Human iPSC-derived macrophage proteome before and after 6 h and 24 h of LPS

Macrophages differentiated from the KOLF2 human iPSC line were left unstimulated or exposed to 100 ng/ml lipopolysaccharide (LPS) for 6 or 24 hours. LPS signals through TLR4 to activate NF-kB and interferon pathways, which induces inflammatory cytokines and also primes inflammasomes. Whole-cell proteins were measured by label-free data-independent mass spectrometry.

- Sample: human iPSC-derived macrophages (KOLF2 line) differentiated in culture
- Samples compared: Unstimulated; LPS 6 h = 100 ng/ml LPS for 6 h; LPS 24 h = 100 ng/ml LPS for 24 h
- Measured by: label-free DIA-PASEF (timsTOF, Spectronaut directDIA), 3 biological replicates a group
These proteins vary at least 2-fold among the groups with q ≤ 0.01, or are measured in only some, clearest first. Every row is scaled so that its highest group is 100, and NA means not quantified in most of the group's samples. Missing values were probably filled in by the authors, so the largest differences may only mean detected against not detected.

{"gene": "ISG20", "protein_name": "Interferon-stimulated gene 20 kDa protein", "Unstimulated": 8, "LPS 6 h": 100, "LPS 24 h": 82}
{"gene": "CCL3L1", "protein_name": "C-C motif chemokine 3-like 1", "Unstimulated": 3, "LPS 6 h": 100, "LPS 24 h": 45}
{"gene": "IL1A", "protein_name": "Interleukin-1 alpha", "Unstimulated": 5, "LPS 6 h": 100, "LPS 24 h": 57}
{"gene": "IL1RN", "protein_name": "Interleukin-1 receptor antagonist protein", "Unstimulated": 5, "LPS 6 h": 56, "LPS 24 h": 100}
{"gene": "IL1B", "protein_name": "Interleukin-1 beta", "Unstimulated": 3, "LPS 6 h": 100, "LPS 24 h": 29}
{"gene": "SLAMF7", "protein_name": "SLAM family member 7", "Unstimulated": 5, "LPS 6 h": 100, "LPS 24 h": 9}
{"gene": "CA12", "protein_name": "Carbonic anhydrase 12", "Unstimulated": 9, "LPS 6 h": 8, "LPS 24 h": 100}
{"gene": "CCL8", "protein_name": "C-C motif chemokine 8", "Unstimulated": 3, "LPS 6 h": 100, "LPS 24 h": 29}
{"gene": "CD274", "protein_name": "Programmed cell death 1 ligand 1", "Unstimulated": 7, "LPS 6 h": 47, "LPS 24 h": 100}
{"gene": "CXCL8", "protein_name": "Interleukin-8", "Unstimulated": 6, "LPS 6 h": 100, "LPS 24 h": 84}
{"gene": "ACOD1", "protein_name": "Cis-aconitate decarboxylase", "Unstimulated": 5, "LPS 6 h": 100, "LPS 24 h": 46}
{"gene": "CXCL5", "protein_name": "C-X-C motif chemokine 5", "Unstimulated": 4, "LPS 6 h": 6, "LPS 24 h": 100}
{"gene": "CCL5", "protein_name": "C-C motif chemokine 5", "Unstimulated": 3, "LPS 6 h": 100, "LPS 24 h": 10}
{"gene": "BTG1", "protein_name": "Protein BTG1", "Unstimulated": 8, "LPS 6 h": 66, "LPS 24 h": 100}
{"gene": "AQP9", "protein_name": "Aquaporin-9", "Unstimulated": 7, "LPS 6 h": 38, "LPS 24 h": 100}
{"gene": "CD300E", "protein_name": "CMRF35-like molecule 2", "Unstimulated": 8, "LPS 6 h": 11, "LPS 24 h": 100}
{"gene": "PTGS2", "protein_name": "Prostaglandin G/H synthase 2", "Unstimulated": 7, "LPS 6 h": 58, "LPS 24 h": 100}
{"gene": "NAMPT", "protein_name": "Nicotinamide phosphoribosyltransferase", "Unstimulated": 11, "LPS 6 h": 26, "LPS 24 h": 100}
{"gene": "RSAD2", "protein_name": "S-adenosylmethionine-dependent nucleotide dehydratase RSAD2", "Unstimulated": 14, "LPS 6 h": 100, "LPS 24 h": 15}
{"gene": "LRRC32", "protein_name": "Transforming growth factor beta activator LRRC32", "Unstimulated": 9, "LPS 6 h": 100, "LPS 24 h": 8}
{"gene": "IFIT2", "protein_name": "Interferon-induced protein with tetratricopeptide repeats 2", "Unstimulated": 15, "LPS 6 h": 100, "LPS 24 h": 42}
{"gene": "OASL", "protein_name": "2'-5'-oligoadenylate synthase-like protein", "Unstimulated": 16, "LPS 6 h": 100, "LPS 24 h": 68}
{"gene": "CCL20", "protein_name": "C-C motif chemokine 20", "Unstimulated": 12, "LPS 6 h": 75, "LPS 24 h": 100}
{"gene": "IDO1", "protein_name": "Indoleamine 2,3-dioxygenase 1", "Unstimulated": 10, "LPS 6 h": 100, "LPS 24 h": 72}
{"gene": "CCL3", "protein_name": "C-C motif chemokine 3", "Unstimulated": 6, "LPS 6 h": 100, "LPS 24 h": 32}
{"gene": "FPR2", "protein_name": "N-formyl peptide receptor 2", "Unstimulated": 15, "LPS 6 h": 29, "LPS 24 h": 100}
{"gene": "NDUFA4", "protein_name": "Cytochrome c oxidase subunit NDUFA4", "Unstimulated": 100, "LPS 6 h": 77, "LPS 24 h": 14}
{"gene": "TNF", "protein_name": "Tumor necrosis factor", "Unstimulated": 14, "LPS 6 h": 100, "LPS 24 h": 36}
{"gene": "GBP1", "protein_name": "Guanylate-binding protein 1", "Unstimulated": 17, "LPS 6 h": 43, "LPS 24 h": 100}
{"gene": "AK4", "protein_name": "Adenylate kinase 4, mitochondrial", "Unstimulated": 22, "LPS 6 h": 25, "LPS 24 h": 100}
{"gene": "TNFAIP3", "protein_name": "Tumor necrosis factor alpha-induced protein 3", "Unstimulated": 19, "LPS 6 h": 100, "LPS 24 h": 45}
{"gene": "PTGER4", "protein_name": "Prostaglandin E2 receptor EP4 subtype", "Unstimulated": 18, "LPS 6 h": 100, "LPS 24 h": 74}
{"gene": "TNFAIP6", "protein_name": "Tumor necrosis factor-inducible gene 6 protein", "Unstimulated": 14, "LPS 6 h": 100, "LPS 24 h": 39}
{"gene": "GCH1", "protein_name": "GTP cyclohydrolase 1", "Unstimulated": 20, "LPS 6 h": 82, "LPS 24 h": 100}
{"gene": "GBP2", "protein_name": "Guanylate-binding protein 2", "Unstimulated": 17, "LPS 6 h": 42, "LPS 24 h": 100}
{"gene": "IFIT3", "protein_name": "Interferon-induced protein with tetratricopeptide repeats 3", "Unstimulated": 22, "LPS 6 h": 100, "LPS 24 h": 74}
{"gene": "PFKFB3", "protein_name": "6-phosphofructo-2-kinase/fructose-2,6-bisphosphatase 3", "Unstimulated": 22, "LPS 6 h": 54, "LPS 24 h": 100}
{"gene": "TREM2", "protein_name": "Triggering receptor expressed on myeloid cells 2", "Unstimulated": 100, "LPS 6 h": 45, "LPS 24 h": 22}
{"gene": "TRAF1", "protein_name": "TNF receptor-associated factor 1", "Unstimulated": 17, "LPS 6 h": 100, "LPS 24 h": 48}
{"gene": "NMES1", "protein_name": "Normal mucosa of esophagus-specific gene 1 protein", "Unstimulated": 20, "LPS 6 h": 43, "LPS 24 h": 100}
{"gene": "USP18", "protein_name": "Ubl carboxyl-terminal hydrolase 18", "Unstimulated": 21, "LPS 6 h": 100, "LPS 24 h": 64}
{"gene": "MT2A", "protein_name": "Metallothionein-2", "Unstimulated": 16, "LPS 6 h": 20, "LPS 24 h": 100}
{"gene": "CCL2", "protein_name": "C-C motif chemokine 2", "Unstimulated": 19, "LPS 6 h": 100, "LPS 24 h": 16}
{"gene": "MMP1", "protein_name": "Interstitial collagenase", "Unstimulated": 22, "LPS 6 h": 40, "LPS 24 h": 100}
{"gene": "TXNIP", "protein_name": "Thioredoxin-interacting protein", "Unstimulated": 24, "LPS 6 h": 12, "LPS 24 h": 100}
{"gene": "ANGPTL4", "protein_name": "Angiopoietin-related protein 4", "Unstimulated": 19, "LPS 6 h": 81, "LPS 24 h": 100}
{"gene": "TNFSF10", "protein_name": "Tumor necrosis factor ligand superfamily member 10", "Unstimulated": 20, "LPS 6 h": 100, "LPS 24 h": 22}
{"gene": "APOL3", "protein_name": "Apolipoprotein L3", "Unstimulated": 19, "LPS 6 h": 100, "LPS 24 h": 45}
{"gene": "S100A8", "protein_name": "Protein S100-A8", "Unstimulated": 20, "LPS 6 h": 19, "LPS 24 h": 100}
{"gene": "SLC2A3", "protein_name": "Solute carrier family 2, facilitated glucose transporter member 3", "Unstimulated": 18, "LPS 6 h": 23, "LPS 24 h": 100}
{"gene": "IL21R", "protein_name": "Interleukin-21 receptor", "Unstimulated": 100, "LPS 6 h": 19, "LPS 24 h": 26}
{"gene": "CD83", "protein_name": "CD83 antigen", "Unstimulated": 18, "LPS 6 h": 100, "LPS 24 h": 17}
{"gene": "SRGN", "protein_name": "Serglycin", "Unstimulated": 20, "LPS 6 h": 64, "LPS 24 h": 100}
{"gene": "IL7R", "protein_name": "Interleukin-7 receptor subunit alpha", "Unstimulated": 16, "LPS 6 h": 100, "LPS 24 h": 75}
{"gene": "CD48", "protein_name": "CD48 antigen", "Unstimulated": 27, "LPS 6 h": 53, "LPS 24 h": 100}
{"gene": "CYP1B1", "protein_name": "Cytochrome P450 1B1", "Unstimulated": 15, "LPS 6 h": 20, "LPS 24 h": 100}
{"gene": "LAMP3", "protein_name": "Lysosome-associated membrane glycoprotein 3", "Unstimulated": 17, "LPS 6 h": 53, "LPS 24 h": 100}
{"gene": "CYP27B1", "protein_name": "25-hydroxyvitamin D-1 alpha hydroxylase, mitochondrial", "Unstimulated": 18, "LPS 6 h": 29, "LPS 24 h": 100}
{"gene": "IL36G", "protein_name": "Interleukin-36 gamma", "Unstimulated": 23, "LPS 6 h": 20, "LPS 24 h": 100}
{"gene": "TNIP3", "protein_name": "TNFAIP3-interacting protein 3", "Unstimulated": 24, "LPS 6 h": 100, "LPS 24 h": 95}
{"gene": "SNX10", "protein_name": "Sorting nexin-10", "Unstimulated": 17, "LPS 6 h": 59, "LPS 24 h": 100}
{"gene": "SLCO2B1", "protein_name": "Solute carrier organic anion transporter family member 2B1", "Unstimulated": 100, "LPS 6 h": 33, "LPS 24 h": 28}
{"gene": "S100A9", "protein_name": "Protein S100-A9", "Unstimulated": 24, "LPS 6 h": 27, "LPS 24 h": 100}
{"gene": "IFIT1", "protein_name": "Antiviral innate immune response effector IFIT1", "Unstimulated": 29, "LPS 6 h": 92, "LPS 24 h": 100}
{"gene": "SEMA6B", "protein_name": "Semaphorin-6B", "Unstimulated": 89, "LPS 6 h": 30, "LPS 24 h": 100}
{"gene": "RIGI", "protein_name": "Antiviral innate immune response receptor RIG-I", "Unstimulated": 32, "LPS 6 h": 96, "LPS 24 h": 100}
{"gene": "ALDH1A2", "protein_name": "Retinal dehydrogenase 2", "Unstimulated": 18, "LPS 6 h": 16, "LPS 24 h": 100}
{"gene": "IRF7", "protein_name": "Interferon regulatory factor 7", "Unstimulated": 24, "LPS 6 h": 100, "LPS 24 h": 36}
{"gene": "CD38", "protein_name": "ADP-ribosyl cyclase/cyclic ADP-ribose hydrolase 1", "Unstimulated": 23, "LPS 6 h": 52, "LPS 24 h": 100}
{"gene": "HAVCR2", "protein_name": "Hepatitis A virus cellular receptor 2", "Unstimulated": 100, "LPS 6 h": 34, "LPS 24 h": 30}
{"gene": "CKB", "protein_name": "Creatine kinase B-type", "Unstimulated": 24, "LPS 6 h": 67, "LPS 24 h": 100}
{"gene": "SLA", "protein_name": "Src-like-adapter", "Unstimulated": 47, "LPS 6 h": 30, "LPS 24 h": 100}
{"gene": "MARCO", "protein_name": "Macrophage receptor MARCO", "Unstimulated": 29, "LPS 6 h": 33, "LPS 24 h": 100}
{"gene": "ARL4C", "protein_name": "ADP-ribosylation factor-like protein 4C", "Unstimulated": 100, "LPS 6 h": 35, "LPS 24 h": 24}
{"gene": "IFIH1", "protein_name": "Interferon-induced helicase C domain-containing protein 1", "Unstimulated": 32, "LPS 6 h": 100, "LPS 24 h": 68}
{"gene": "HK2", "protein_name": "Hexokinase-2", "Unstimulated": 24, "LPS 6 h": 36, "LPS 24 h": 100}
{"gene": "LIMK2", "protein_name": "LIM domain kinase 2", "Unstimulated": 26, "LPS 6 h": 40, "LPS 24 h": 100}
{"gene": "TNFRSF1B", "protein_name": "Tumor necrosis factor receptor superfamily member 1B", "Unstimulated": 29, "LPS 6 h": 41, "LPS 24 h": 100}
{"gene": "HELZ2", "protein_name": "3'-5' exoribonuclease HELZ2", "Unstimulated": 31, "LPS 6 h": 87, "LPS 24 h": 100}
{"gene": "TFRC", "protein_name": "Transferrin receptor protein 1", "Unstimulated": 21, "LPS 6 h": 28, "LPS 24 h": 100}
{"gene": "EHD1", "protein_name": "EH domain-containing protein 1", "Unstimulated": 29, "LPS 6 h": 50, "LPS 24 h": 100}
{"gene": "LRG1", "protein_name": "Leucine-rich alpha-2-glycoprotein", "Unstimulated": 22, "LPS 6 h": 23, "LPS 24 h": 100}
{"gene": "RRAD", "protein_name": "GTP-binding protein RAD", "Unstimulated": 24, "LPS 6 h": 44, "LPS 24 h": 100}
{"gene": "HERC5", "protein_name": "E3 ISG15--protein ligase HERC5", "Unstimulated": 30, "LPS 6 h": 100, "LPS 24 h": 63}
{"gene": "LYVE1", "protein_name": "Lymphatic vessel endothelial hyaluronic acid receptor 1", "Unstimulated": 100, "LPS 6 h": 24, "LPS 24 h": 42}
{"gene": "CFLAR", "protein_name": "CASP8 and FADD-like apoptosis regulator", "Unstimulated": 25, "LPS 6 h": 100, "LPS 24 h": 36}
{"gene": "COLEC12", "protein_name": "Collectin-12", "Unstimulated": 100, "LPS 6 h": 75, "LPS 24 h": 29}
{"gene": "TCAF2", "protein_name": "TRPM8 channel-associated factor 2", "Unstimulated": 31, "LPS 6 h": 33, "LPS 24 h": 100}
{"gene": "LILRA3", "protein_name": "Leukocyte immunoglobulin-like receptor subfamily A member 3", "Unstimulated": 26, "LPS 6 h": 40, "LPS 24 h": 100}
{"gene": "NFKBIZ", "protein_name": "NF-kappa-B inhibitor zeta", "Unstimulated": 27, "LPS 6 h": 100, "LPS 24 h": 37}
{"gene": "CD226", "protein_name": "CD226 antigen", "Unstimulated": 29, "LPS 6 h": 21, "LPS 24 h": 100}
{"gene": "TRAF2", "protein_name": "TNF receptor-associated factor 2", "Unstimulated": 100, "LPS 6 h": 92, "LPS 24 h": 33}
{"gene": "PLXDC2", "protein_name": "Plexin domain-containing protein 2", "Unstimulated": 100, "LPS 6 h": 59, "LPS 24 h": 34}
{"gene": "IRF8", "protein_name": "Interferon regulatory factor 8", "Unstimulated": 61, "LPS 6 h": 100, "LPS 24 h": 27}
{"gene": "MX1", "protein_name": "Interferon-induced GTP-binding protein Mx1", "Unstimulated": 36, "LPS 6 h": 61, "LPS 24 h": 100}
{"gene": "ETV3", "protein_name": "ETS translocation variant 3", "Unstimulated": 34, "LPS 6 h": 100, "LPS 24 h": 27}
{"gene": "FCGR3A", "protein_name": "Low affinity immunoglobulin gamma Fc region receptor III-A", "Unstimulated": 80, "LPS 6 h": 35, "LPS 24 h": 100}
{"gene": "CALHM6", "protein_name": "Calcium homeostasis modulator protein 6", "Unstimulated": 28, "LPS 6 h": 53, "LPS 24 h": 100}
{"gene": "ACSL4", "protein_name": "Long-chain-fatty-acid--CoA ligase 4", "Unstimulated": 33, "LPS 6 h": 38, "LPS 24 h": 100}
{"gene": "LILRA5", "protein_name": "Leukocyte immunoglobulin-like receptor subfamily A member 5", "Unstimulated": 23, "LPS 6 h": 65, "LPS 24 h": 100}
{"gene": "STAT4", "protein_name": "Signal transducer and activator of transcription 4", "Unstimulated": 34, "LPS 6 h": 68, "LPS 24 h": 100}
{"gene": "RND3", "protein_name": "Rho-related GTP-binding protein RhoE", "Unstimulated": 27, "LPS 6 h": 100, "LPS 24 h": 75}
{"gene": "ATP13A3", "protein_name": "Polyamine-transporting ATPase 13A3", "Unstimulated": 37, "LPS 6 h": 58, "LPS 24 h": 100}
{"gene": "LILRB5", "protein_name": "Leukocyte immunoglobulin-like receptor subfamily B member 5", "Unstimulated": 100, "LPS 6 h": 80, "LPS 24 h": 32}
{"gene": "PELI1", "protein_name": "E3 ubiquitin-protein ligase pellino homolog 1", "Unstimulated": 30, "LPS 6 h": 100, "LPS 24 h": 27}
{"gene": "ANPEP", "protein_name": "Aminopeptidase N", "Unstimulated": 43, "LPS 6 h": 38, "LPS 24 h": 100}
{"gene": "MERTK", "protein_name": "Tyrosine-protein kinase Mer", "Unstimulated": 100, "LPS 6 h": 40, "LPS 24 h": 75}
{"gene": "ITGB3", "protein_name": "Integrin beta-3", "Unstimulated": 36, "LPS 6 h": 33, "LPS 24 h": 100}
{"gene": "MMP12", "protein_name": "Macrophage metalloelastase", "Unstimulated": 31, "LPS 6 h": 50, "LPS 24 h": 100}
{"gene": "NFKB2", "protein_name": "Nuclear factor NF-kappa-B p100 subunit", "Unstimulated": 39, "LPS 6 h": 76, "LPS 24 h": 100}
{"gene": "SINHCAF", "protein_name": "SIN3-HDAC complex-associated factor", "Unstimulated": 36, "LPS 6 h": 100, "LPS 24 h": 31}
{"gene": "PLAUR", "protein_name": "Urokinase plasminogen activator surface receptor", "Unstimulated": 31, "LPS 6 h": 80, "LPS 24 h": 100}
{"gene": "CXCL2", "protein_name": "C-X-C motif chemokine 2", "Unstimulated": 28, "LPS 6 h": 100, "LPS 24 h": 66}
{"gene": "DHX58", "protein_name": "ATP-dependent RNA helicase DHX58", "Unstimulated": 36, "LPS 6 h": 86, "LPS 24 h": 100}
{"gene": "PFKFB4", "protein_name": "6-phosphofructo-2-kinase/fructose-2,6-bisphosphatase 4", "Unstimulated": 40, "LPS 6 h": 53, "LPS 24 h": 100}
{"gene": "VCAN", "protein_name": "Versican core protein", "Unstimulated": 36, "LPS 6 h": 34, "LPS 24 h": 100}
{"gene": "CES1", "protein_name": "Liver carboxylesterase 1", "Unstimulated": 35, "LPS 6 h": 31, "LPS 24 h": 100}
{"gene": "KYNU", "protein_name": "Kynureninase", "Unstimulated": 29, "LPS 6 h": 47, "LPS 24 h": 100}
{"gene": "ANXA3", "protein_name": "Annexin A3", "Unstimulated": 40, "LPS 6 h": 40, "LPS 24 h": 100}
{"gene": "OSCAR", "protein_name": "Osteoclast-associated immunoglobulin-like receptor", "Unstimulated": 32, "LPS 6 h": 39, "LPS 24 h": 100}
{"gene": "ERAL1", "protein_name": "GTPase Era, mitochondrial", "Unstimulated": 100, "LPS 6 h": 66, "LPS 24 h": 37}
{"gene": "MEF2C", "protein_name": "Myocyte-specific enhancer factor 2C", "Unstimulated": 100, "LPS 6 h": 67, "LPS 24 h": 39}
{"gene": "TGFBR2", "protein_name": "TGF-beta receptor type-2", "Unstimulated": 100, "LPS 6 h": 43, "LPS 24 h": 92}
{"gene": "MAF", "protein_name": "Transcription factor Maf", "Unstimulated": 100, "LPS 6 h": 33, "LPS 24 h": 39}
{"gene": "FYN", "protein_name": "Tyrosine-protein kinase Fyn", "Unstimulated": 38, "LPS 6 h": 43, "LPS 24 h": 100}
{"gene": "NFE2L3", "protein_name": "Nuclear factor erythroid 2-related factor 3", "Unstimulated": 36, "LPS 6 h": 100, "LPS 24 h": 38}
{"gene": "GYS1", "protein_name": "Glycogen [starch] synthase, muscle", "Unstimulated": 38, "LPS 6 h": 45, "LPS 24 h": 100}
{"gene": "IL6", "protein_name": "Interleukin-6", "Unstimulated": 37, "LPS 6 h": 100, "LPS 24 h": 37}
{"gene": "ENO2", "protein_name": "Gamma-enolase", "Unstimulated": 37, "LPS 6 h": 42, "LPS 24 h": 100}
{"gene": "GAL3ST4", "protein_name": "Galactose-3-O-sulfotransferase 4", "Unstimulated": 100, "LPS 6 h": 58, "LPS 24 h": 32}
{"gene": "ISG15", "protein_name": "Ubiquitin-like protein ISG15", "Unstimulated": 39, "LPS 6 h": 82, "LPS 24 h": 100}
{"gene": "DPYSL4", "protein_name": "Dihydropyrimidinase-related protein 4", "Unstimulated": 40, "LPS 6 h": 36, "LPS 24 h": 100}
{"gene": "ZNFX1", "protein_name": "NFX1-type zinc finger-containing protein 1", "Unstimulated": 44, "LPS 6 h": 100, "LPS 24 h": 55}
{"gene": "RAB33A", "protein_name": "Ras-related protein Rab-33A", "Unstimulated": 39, "LPS 6 h": 50, "LPS 24 h": 100}
{"gene": "TRAF3IP2", "protein_name": "E3 ubiquitin ligase TRAF3IP2", "Unstimulated": 36, "LPS 6 h": 60, "LPS 24 h": 100}
{"gene": "PELI2", "protein_name": "E3 ubiquitin-protein ligase pellino homolog 2", "Unstimulated": 36, "LPS 6 h": 100, "LPS 24 h": 41}
{"gene": "MT1F", "protein_name": "Metallothionein-1F", "Unstimulated": 35, "LPS 6 h": 38, "LPS 24 h": 100}
{"gene": "MYO1G", "protein_name": "Unconventional myosin-Ig", "Unstimulated": 39, "LPS 6 h": 42, "LPS 24 h": 100}
{"gene": "S100A3", "protein_name": "Protein S100-A3", "Unstimulated": 44, "LPS 6 h": 44, "LPS 24 h": 100}
{"gene": "HSD11B1", "protein_name": "11-beta-hydroxysteroid dehydrogenase 1", "Unstimulated": 37, "LPS 6 h": 38, "LPS 24 h": 100}
{"gene": "FCGR2B", "protein_name": "Low affinity immunoglobulin gamma Fc region receptor II-b", "Unstimulated": 51, "LPS 6 h": 45, "LPS 24 h": 100}
{"gene": "TRUB2", "protein_name": "Pseudouridylate synthase TRUB2, mitochondrial", "Unstimulated": 100, "LPS 6 h": 40, "LPS 24 h": 36}
{"gene": "IL13RA1", "protein_name": "Interleukin-13 receptor subunit alpha-1", "Unstimulated": 100, "LPS 6 h": 43, "LPS 24 h": 85}
{"gene": "ENG", "protein_name": "Endoglin", "Unstimulated": 100, "LPS 6 h": 38, "LPS 24 h": 71}
{"gene": "ZFP36L1", "protein_name": "mRNA decay activator protein ZFP36L1", "Unstimulated": 43, "LPS 6 h": 60, "LPS 24 h": 100}
{"gene": "CRIM1", "protein_name": "Cysteine-rich motor neuron 1 protein", "Unstimulated": 51, "LPS 6 h": 100, "LPS 24 h": 45}
{"gene": "ENTPD7", "protein_name": "Ectonucleoside triphosphate diphosphohydrolase 7", "Unstimulated": 44, "LPS 6 h": 44, "LPS 24 h": 100}
{"gene": "GBP4", "protein_name": "Guanylate-binding protein 4", "Unstimulated": 43, "LPS 6 h": 100, "LPS 24 h": 99}
{"gene": "DENND5A", "protein_name": "DENN domain-containing protein 5A", "Unstimulated": 50, "LPS 6 h": 78, "LPS 24 h": 100}
{"gene": "TGM2", "protein_name": "Protein-glutamine gamma-glutamyltransferase 2", "Unstimulated": 41, "LPS 6 h": 38, "LPS 24 h": 100}
{"gene": "TRIP10", "protein_name": "Cdc42-interacting protein 4", "Unstimulated": 49, "LPS 6 h": 76, "LPS 24 h": 100}
{"gene": "SLC39A8", "protein_name": "Metal cation symporter ZIP8", "Unstimulated": 48, "LPS 6 h": 44, "LPS 24 h": 100}
{"gene": "PDE1B", "protein_name": "Dual specificity calcium/calmodulin-dependent 3',5'-cyclic nucleotide phosphodiesterase 1B", "Unstimulated": 42, "LPS 6 h": 43, "LPS 24 h": 100}
{"gene": "GRAMD1A", "protein_name": "Protein Aster-A", "Unstimulated": 47, "LPS 6 h": 89, "LPS 24 h": 100}
{"gene": "CASP5", "protein_name": "Caspase-5", "Unstimulated": 49, "LPS 6 h": 100, "LPS 24 h": 94}
{"gene": "S100A12", "protein_name": "Protein S100-A12", "Unstimulated": 43, "LPS 6 h": 48, "LPS 24 h": 100}
{"gene": "LILRB1", "protein_name": "Leukocyte immunoglobulin-like receptor subfamily B member 1", "Unstimulated": 47, "LPS 6 h": 48, "LPS 24 h": 100}
{"gene": "PIK3AP1", "protein_name": "Phosphoinositide 3-kinase adapter protein 1", "Unstimulated": 48, "LPS 6 h": 64, "LPS 24 h": 100}
{"gene": "IL3RA", "protein_name": "Interleukin-3 receptor subunit alpha", "Unstimulated": 48, "LPS 6 h": 77, "LPS 24 h": 100}
{"gene": "TOR1B", "protein_name": "Torsin-1B", "Unstimulated": 50, "LPS 6 h": 82, "LPS 24 h": 100}
{"gene": "NDRG1", "protein_name": "Protein NDRG1", "Unstimulated": 50, "LPS 6 h": 50, "LPS 24 h": 100}
{"gene": "RHBDF2", "protein_name": "Inactive rhomboid protein 2", "Unstimulated": 100, "LPS 6 h": 46, "LPS 24 h": 63}
{"gene": "CLMN", "protein_name": "Calmin", "Unstimulated": 48, "LPS 6 h": 51, "LPS 24 h": 100}
{"gene": "LST1", "protein_name": "Leukocyte-specific transcript 1 protein", "Unstimulated": 100, "LPS 6 h": 87, "LPS 24 h": 46}
{"gene": "CCR1", "protein_name": "C-C chemokine receptor type 1", "Unstimulated": 100, "LPS 6 h": 58, "LPS 24 h": 47}
{"gene": "LAMB3", "protein_name": "Laminin subunit beta-3", "Unstimulated": 45, "LPS 6 h": 68, "LPS 24 h": 100}
{"gene": "REL", "protein_name": "Proto-oncogene c-Rel", "Unstimulated": 47, "LPS 6 h": 88, "LPS 24 h": 100}
{"gene": "RIPK2", "protein_name": "Receptor-interacting serine/threonine-protein kinase 2", "Unstimulated": 49, "LPS 6 h": 79, "LPS 24 h": 100}
{"gene": "SAMSN1", "protein_name": "SAM domain-containing protein SAMSN-1", "Unstimulated": 50, "LPS 6 h": 100, "LPS 24 h": 75}
{"gene": "ANTXR1", "protein_name": "Anthrax toxin receptor 1", "Unstimulated": 100, "LPS 6 h": 70, "LPS 24 h": 47}
{"gene": "DDX28", "protein_name": "Probable ATP-dependent RNA helicase DDX28", "Unstimulated": 100, "LPS 6 h": 72, "LPS 24 h": 49}
{"gene": "SORL1", "protein_name": "Sortilin-related receptor", "Unstimulated": 100, "LPS 6 h": 71, "LPS 24 h": 50}

Classic early-response proteins, including IL-1 beta, IL-1 alpha, TNF, CCL3, CCL5 and CCL8, peak at 6 h and fall back by 24 h. Interferon-stimulated proteins such as RSAD2, IFIT2 and OASL show the same early peak. By contrast, the IL-1 receptor antagonist, PD-L1 (CD274), COX-2 (PTGS2), NAMPT and CXCL5 peak at 24 h, consistent with a later regulatory and metabolic phase, while the resident-macrophage marker LYVE1 is highest in unstimulated cells. All replicates derive from a single donor's iPSC line, so they capture culture-to-culture rather than person-to-person variation.